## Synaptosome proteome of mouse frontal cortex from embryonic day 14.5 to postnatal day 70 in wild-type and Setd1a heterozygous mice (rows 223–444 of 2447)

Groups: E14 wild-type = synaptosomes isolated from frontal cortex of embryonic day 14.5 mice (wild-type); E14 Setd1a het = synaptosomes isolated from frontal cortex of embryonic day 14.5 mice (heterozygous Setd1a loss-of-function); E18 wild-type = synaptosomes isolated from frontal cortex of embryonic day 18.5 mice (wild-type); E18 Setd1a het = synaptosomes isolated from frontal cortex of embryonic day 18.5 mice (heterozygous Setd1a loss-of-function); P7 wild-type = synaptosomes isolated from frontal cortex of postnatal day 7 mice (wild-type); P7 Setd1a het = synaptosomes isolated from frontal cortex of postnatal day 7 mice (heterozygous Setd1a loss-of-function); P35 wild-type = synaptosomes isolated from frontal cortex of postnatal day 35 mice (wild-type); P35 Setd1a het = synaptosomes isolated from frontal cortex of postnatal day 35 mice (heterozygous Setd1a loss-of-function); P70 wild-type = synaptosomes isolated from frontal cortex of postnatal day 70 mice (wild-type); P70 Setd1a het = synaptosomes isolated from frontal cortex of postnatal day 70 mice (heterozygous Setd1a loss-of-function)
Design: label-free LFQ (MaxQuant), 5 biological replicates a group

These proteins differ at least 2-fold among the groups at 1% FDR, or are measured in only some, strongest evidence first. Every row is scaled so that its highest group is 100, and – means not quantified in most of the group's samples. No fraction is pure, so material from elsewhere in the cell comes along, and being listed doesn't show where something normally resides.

symbol	accession	E14 wild-type	E14 Setd1a het	E18 wild-type	E18 Setd1a het	P7 wild-type	P7 Setd1a het	P35 wild-type	P35 Setd1a het	P70 wild-type	P70 Setd1a het
Dhx15	O35286	94	100	61	91	18	14	5	5	6	7
Rpl19	P84099	100	80	62	54	27	26	8	10	7	8
Ftl1	P29391	49	56	70	100	16	18	3	5	3	5
Numbl	O08919	7	7	11	11	40	38	77	78	89	100
Fxr1	Q61584	89	100	52	55	15	17	9	7	7	5
Me3	Q8BMF3	–	–	2	–	6	6	76	86	88	100
Efhd2	Q9D8Y0	14	14	9	13	10	9	84	71	97	100
Naca	P70670	93	100	51	54	29	27	13	12	11	10
Atp6v1d	P57746	12	10	21	21	39	37	92	91	100	98
Pip5k1c	O70161	7	5	10	14	39	41	98	86	100	100
Rpl4	Q9D8E6	98	100	68	66	34	31	11	12	10	11
Wdr7	Q920I9	11	10	20	19	39	38	94	95	95	100
Ilf2	Q9CXY6	73	80	90	100	25	25	6	7	5	5
Gstm1	P10649	4	3	4	12	16	16	62	57	82	100
Pura	P42669	10	12	14	12	34	23	92	79	100	100
Atp6v1a	P50516	12	10	22	20	42	39	96	85	100	94
Rpl18	P35980	85	100	60	48	20	18	9	8	9	8
Itpka	Q8R071	–	–	–	–	4	5	84	87	100	100
Ca2	P00920	3	4	3	8	11	9	68	54	100	95
Fabp3	P11404	–	–	6	9	69	79	96	100	90	73
Ddx3x/D1Pas1	Q62167	100	74	46	48	37	39	8	8	9	8
Atp6v1e1	P50518	10	13	19	18	30	31	81	76	100	100
Clic1	Q9Z1Q5	100	97	27	71	9	8	7	6	5	4
Rpl38	Q9JJI8	89	100	74	60	37	35	11	11	13	9
Pa2g4	P50580	98	100	68	74	29	28	11	12	13	12
Gpsm1	Q6IR34	31	30	49	56	85	100	7	8	9	7
Skt	A2AQ25	27	29	7	6	9	11	77	82	69	100
Cadm3	Q99N28	11	13	37	32	60	64	98	89	100	100
Ssb	P32067	98	100	62	80	43	33	11	10	10	8
Cltb	Q6IRU5	–	–	4	5	20	20	89	100	65	74
Rps17	P63276	85	100	60	63	33	29	12	11	12	14
Idh1	O88844	52	41	71	84	87	100	14	13	12	11
Cyp51a1	Q8K0C4	84	95	100	99	66	81	9	10	7	6
Rpl10a	A0A3B2WDD2	100	62	52	61	27	28	10	9	10	8
Prdx5	P99029	12	11	22	22	34	38	88	91	96	100
Cfdp1	O88271	86	100	52	90	11	12	–	7	7	5
Elp1	Q7TT37	100	97	90	82	73	60	12	14	13	10
Scarb2	O35114	87	100	74	67	33	36	10	11	13	11
Atp6v1b2	P62814	12	12	23	23	44	42	100	94	98	99
Camk2d	Q6PHZ2	6	8	15	17	33	31	100	88	82	83
Prpf19	Q99KP6	100	83	79	81	41	41	11	15	7	8
Asap1	Q9QWY8	4	4	7	7	11	25	69	100	100	84
Msi1	Q61474	71	100	8	10	2	2	–	–	–	–
Slc4a10	Q5DTL9	–	–	5	4	22	16	76	88	74	100
Slc1a3	P56564	9	10	17	17	30	24	100	79	76	83
Nedd4	P46935	100	92	61	64	52	52	11	11	9	13
Adcy9	P51830	–	–	7	5	12	10	84	78	100	99
Dhx36	Q8VHK9	100	84	42	43	16	13	5	3	6	5
Edf1	Q9JMG1	73	100	70	65	20	22	6	5	6	8
Dpysl5	Q9EQF6	26	22	52	56	93	100	21	20	12	14
Sfxn5	Q925N0	8	10	13	11	29	27	95	97	89	100
Dnm3	Q8BZ98	10	9	38	42	51	51	79	79	96	100
Rps23	P62267	100	98	83	50	71	43	–	10	9	9
C2cd2l	Q80X80	8	5	5	6	20	20	86	68	81	100
Tnc	Q80YX1	10	8	84	70	89	100	7	8	2	2
Necap1	Q9CR95	10	11	22	21	34	32	74	77	90	100
Rab3c	P62823	9	9	18	17	25	23	91	96	90	100
Rps13	P62301	100	75	67	54	26	26	11	9	11	12
Tprg1l	Q9DBS2	10	11	19	16	42	40	90	88	95	100
U2af2	P26369	79	100	76	84	43	32	10	8	9	8
Map1b	P14873	69	72	100	96	71	75	14	14	13	13
Rpl21	O09167	94	100	65	51	31	32	14	10	13	12
Clu	Q06890	8	9	10	12	23	15	90	90	100	97
Stum	Q0VBF8	–	–	7	7	22	23	85	96	89	100
Rps9	Q6ZWN5	94	100	55	60	25	29	12	15	14	14
Gpd1	P13707	–	–	–	–	3	5	87	80	100	77
Ak2	Q9WTP6	84	100	49	43	13	13	8	11	8	7
Fxr2	Q9WVR4	100	80	57	54	17	21	10	8	14	14
Rplp0	P14869	98	100	62	59	33	27	13	13	14	15
Msi2	Q920Q6	87	100	31	32	8	6	9	8	7	7
Impdh2	P24547	100	86	36	56	39	36	10	8	10	9
Aak1	Q3UHJ0	14	13	18	19	33	33	96	87	98	100
Anp32b	Q9EST5	63	100	33	36	5	5	3	3	–	–
Rps7	P62082	100	87	70	60	44	33	14	10	16	18
Icam5	Q60625	–	–	–	–	6	5	100	93	91	81
Nrxn1	Q9CS84	6	11	35	40	92	100	95	86	88	85
Nptxr	Q99J85	–	–	7	–	13	12	90	91	85	100
Gja1	P23242	–	3	4	4	6	6	64	65	100	95
Gpc1	Q9QZF2	95	100	39	32	20	21	17	19	15	14
Atp6v1h	Q8BVE3	14	14	19	22	35	32	84	77	98	100
Gtf2i	Q9ESZ8	85	100	62	51	16	15	8	8	9	6
Slc25a22	Q9D6M3	12	12	21	18	30	39	100	95	82	95
Srsf5	O35326	88	100	77	91	41	40	12	14	10	8
Rnmt	Q9D0L8	100	93	93	97	53	58	14	15	14	14
Pfkm	P47857	15	14	16	18	34	31	93	83	100	98
Sptb	P15508	–	–	2	–	5	5	53	45	100	78
Adap1	E9PY16	–	–	8	9	71	66	90	100	82	86
Rpl13	P47963	100	93	61	61	23	26	12	13	14	14
Rps8	P62242	100	100	72	71	35	35	15	15	14	14
Ttc3	O88196	94	100	76	65	48	42	10	9	12	11
Hnrnpr	Q8VHM5	44	45	92	100	35	32	7	8	6	5
Rps20	P60867	98	100	67	59	28	33	13	13	12	12
Ndufb5	Q9CQH3	10	10	15	9	15	14	100	90	84	72
Nsdhl	Q9R1J0	63	66	56	54	100	80	11	12	8	8
Maob	Q8BW75	–	–	7	5	9	9	61	64	90	100
Rpl7a	P12970	100	89	64	56	30	30	14	14	16	14
Ap2m1	P84091	15	15	21	19	41	40	76	77	97	100
Rps11	P62281	93	100	60	62	37	37	11	15	15	13
Cyp46a1	Q9WVK8	–	–	3	–	20	17	100	89	98	74
Ttc7b	E9Q6P5	5	8	14	10	8	9	66	77	100	67
Eif2s2	Q99L45	97	100	63	59	63	59	10	9	9	12
Sptbn1	Q62261	15	16	34	30	64	71	99	98	100	99
Arvcf	P98203	93	100	48	41	17	13	9	10	8	9
Hspa4l	P48722	16	15	15	17	27	27	83	83	100	98
Phyhipl	Q8BGT8	13	12	27	39	76	80	91	100	94	92
Fkbp3	Q62446	100	93	71	58	41	40	15	13	14	13
Me1	P06801	11	10	23	29	100	93	75	72	87	92
Idh3b	Q91VA7	12	13	19	14	21	24	77	91	97	100
Tubg1/Tubg2	P83887	100	99	36	45	12	9	10	10	9	11
Kiaa0513	Q8R0A7	–	4	5	8	20	12	89	73	83	100
Rps18	P62270	91	100	61	56	33	32	14	16	16	13
Rpl31	P62900	70	100	64	62	14	12	6	8	6	5
Atp8a1	P70704	7	6	18	19	41	40	78	71	100	97
Sarm1	Q6PDS3	86	80	100	99	74	77	14	17	13	13
Ncl	P09405	94	100	84	83	37	31	15	13	14	10
Abce1	P61222	100	99	70	74	47	48	17	18	16	15
Cspg5	Q71M36	7	9	36	37	67	74	100	85	78	80
Luc7l3	Q5SUF2	96	100	63	53	22	25	–	5	–	6
Pitpnm2	Q6ZPQ6	12	11	16	14	33	35	86	97	100	78
Pde1b	Q01065	6	6	5	7	6	7	35	68	100	98
Psd	Q5DTT2	6	3	26	33	100	98	21	13	20	16
Ak1	Q9R0Y5	13	13	29	35	57	60	100	97	95	89
Drg1	P32233	93	100	51	46	25	24	9	10	8	9
Rpl23	P62830	84	100	54	57	24	24	11	12	12	12
Srsf1	Q6PDM2	100	87	69	93	31	27	10	11	7	8
Caprin1	Q60865	100	99	68	65	26	29	11	13	15	13
H1-1	P43275	100	71	85	100	2	3	–	–	–	–
Rpl6	P47911	96	100	61	64	35	34	15	14	17	16
Cadps	Q80TJ1	–	–	–	7	24	20	81	73	88	100
Aldh1l1	Q8R0Y6	10	8	50	64	100	87	54	52	51	52
Sod2	P09671	15	13	20	19	26	24	80	82	88	100
Scn1a	A2APX8	–	4	5	4	12	15	38	40	100	89
Pitpnm1	O35954	10	–	22	21	77	70	93	100	85	87
Rps10	P63325	89	100	72	64	29	15	6	8	6	7
Nt5dc2	A0A2I3BR81	100	84	39	29	3	3	–	–	–	–
Hbb-bh1	P04444	62	100	<1	<1	–	–	–	–	–	–
Rack1	P68040	100	94	66	70	33	33	17	16	16	15
Hnrnpa1	P49312	75	83	95	100	32	24	10	10	6	7
Syncrip	Q7TMK9	92	100	64	72	39	36	18	19	16	16
Gpm6a	P35802	12	11	21	22	16	22	93	95	100	91
Ppfia3	P60469	17	15	35	32	73	70	94	99	100	100
Rpl9	P51410	87	100	60	63	34	29	15	14	15	16
Puf60	Q3UEB3	87	100	71	87	42	51	19	18	13	13
Gnb4	P29387	13	12	56	44	96	100	77	58	69	67
Rpl12	P35979	100	91	62	69	36	34	15	15	15	16
Epn1	Q80VP1	10	11	22	24	51	41	90	83	81	100
Actn2	Q9JI91	–	–	–	–	6	8	67	68	77	100
Tmem65	Q4VAE3	11	11	26	13	29	39	93	88	94	100
Lss	Q8BLN5	74	46	92	83	94	100	9	9	6	–
Asrgl1	Q8C0M9	14	11	13	21	40	35	99	97	100	99
Ap2a1	P17426	18	16	20	21	35	37	83	87	100	100
Dcps	Q9DAR7	100	80	71	96	19	12	8	8	10	8
Mdh1	P14152	17	16	21	27	38	37	94	88	100	92
Camk1d	Q8BW96	10	7	14	22	37	54	54	76	96	100
Sfxn3	Q91V61	15	17	31	27	34	41	93	95	100	98
Rpl22	P67984	100	82	66	55	35	39	14	12	14	13
Bzw2	Q91VK1	95	100	66	61	29	25	–	8	–	7
Gnai1	B2RSH2	12	14	38	37	46	54	95	84	94	100
Ndrg3	Q9QYF9	17	20	30	36	92	100	81	85	82	80
Ddx5	Q61656	89	100	63	60	38	32	14	15	14	13
Rpl11	Q9CXW4	100	100	64	68	35	31	15	15	15	16
Sh3bgrl2	Q8BG73	12	–	8	7	7	6	33	56	100	89
Gnaz	O70443	7	7	23	25	34	35	84	91	93	100
Negr1	Q80Z24	8	10	30	26	53	56	100	96	77	83
Grm2	Q14BI2	–	–	11	9	17	13	73	85	90	100
Cyfip2	Q5SQX6	17	15	31	36	63	57	100	99	100	97
Ccdc88a	Q5SNZ0	73	70	94	94	96	100	22	22	17	15
H1-5	P43276	64	63	100	72	1	2	–	–	–	–
Eif3e	P60229	100	91	53	64	34	39	12	13	16	14
Itgb1	P09055	86	100	76	60	40	36	17	15	12	11
Pdia6	Q922R8	87	100	70	59	43	44	18	16	20	19
Hnrnpll	Q921F4	78	77	81	100	29	37	12	13	12	11
Fdps	Q920E5	18	20	21	32	61	100	8	6	7	7
Ablim1	Q8K4G5	7	8	55	43	82	100	50	50	45	57
Rps3	P62908	100	94	64	62	30	32	16	16	16	18
Ddx6	P54823	100	100	68	74	33	30	19	18	20	17
Ociad2	Q9D8W7	–	5	–	–	9	6	80	68	92	100
Tppp	Q7TQD2	–	–	–	–	2	5	74	67	100	76
Slc38a3	Q9DCP2	–	6	10	11	32	33	73	72	100	83
Cltc	Q68FD5	20	18	26	27	38	37	87	84	100	99
Nrxn3	Q6P9K9	12	17	23	18	33	32	85	100	100	94
Dnajc5	P60904	17	18	26	23	23	27	82	77	89	100
Elfn2	Q68FM6	16	11	28	28	38	44	88	100	90	84
Trim3	Q9R1R2	15	12	44	37	91	100	63	61	53	56
Actr3b	Q641P0	–	–	9	10	59	60	100	88	100	91
Ruvbl2	Q9WTM5	83	100	82	90	26	23	10	15	10	12
Hcfc1	Q61191	86	100	63	96	16	14	7	7	8	7
Rpsa	P14206	99	100	65	74	37	36	19	19	18	17
Pabpc1	P29341	100	100	59	68	33	36	19	19	19	18
Pls3	Q99K51	11	14	11	14	13	12	97	100	73	78
Rps19	Q9CZX8	97	100	61	65	27	29	16	17	14	19
Rpl8	P62918	90	100	72	68	45	38	12	11	18	12
Fbxl16	A2RT62	7	–	7	9	18	19	100	79	98	96
Kbtbd11	Q8BNW9	12	12	11	11	17	18	71	79	100	100
Xpo5	Q924C1	100	82	62	67	29	18	11	11	13	11
Csrp1	P97315	19	23	21	17	18	20	89	84	100	95
Sptbn2	Q68FG2	19	18	23	21	30	35	90	90	100	91
Ppm1g	Q61074	78	60	84	100	34	35	11	12	9	8
Eif3h	Q91WK2	100	92	56	58	47	39	12	14	17	15
Gnai3	Q9DC51	94	100	86	68	32	36	23	20	19	18
Ptprf	A2A8L5	95	100	65	50	38	24	11	13	11	9
Fkbp4	P30416	100	91	56	58	30	27	12	14	16	14
Ppp3ca	P63328	16	11	16	18	42	39	94	88	91	100
Npc2	Q9Z0J0	67	100	52	59	11	10	6	–	–	5
Eef2	P58252	100	89	62	69	47	50	18	20	19	19
Fubp3	A2AJ72	88	100	31	32	13	12	–	7	5	5
Fam98a	Q3TJZ6	100	93	68	76	43	24	16	14	16	12
Fam98b	Q80VD1	85	100	64	84	24	23	10	11	13	16
Slc8a1	P70414	8	7	36	45	75	80	86	98	88	100
Ncald	Q91X97	–	3	6	9	25	11	84	100	65	81
Mgst3	Q9CPU4	12	10	24	24	43	47	98	80	97	100
Srr	Q9QZX7	–	–	8	8	26	28	100	81	99	94
Gldc	Q91W43	83	100	10	8	4	3	8	13	13	13
Apba1	B2RUJ5	7	8	25	31	100	92	39	43	36	36
Ppp1r9a	Q7TN74	11	10	29	30	30	37	100	99	91	93
Acss1	Q99NB1	91	100	18	14	6	7	11	12	14	10
Gnao1	P18872	9	9	31	35	77	64	88	95	100	81
Set	Q9EQU5	85	100	66	84	21	5	9	11	8	6
Pcna	P17918	100	87	18	19	2	2	–	–	–	–
Phactr1	Q2M3X8	–	–	–	7	12	13	64	74	88	100
Mtap	Q9CQ65	100	88	59	61	29	34	10	10	11	14
Grm5	Q3UVX5	11	14	44	52	95	99	100	98	91	83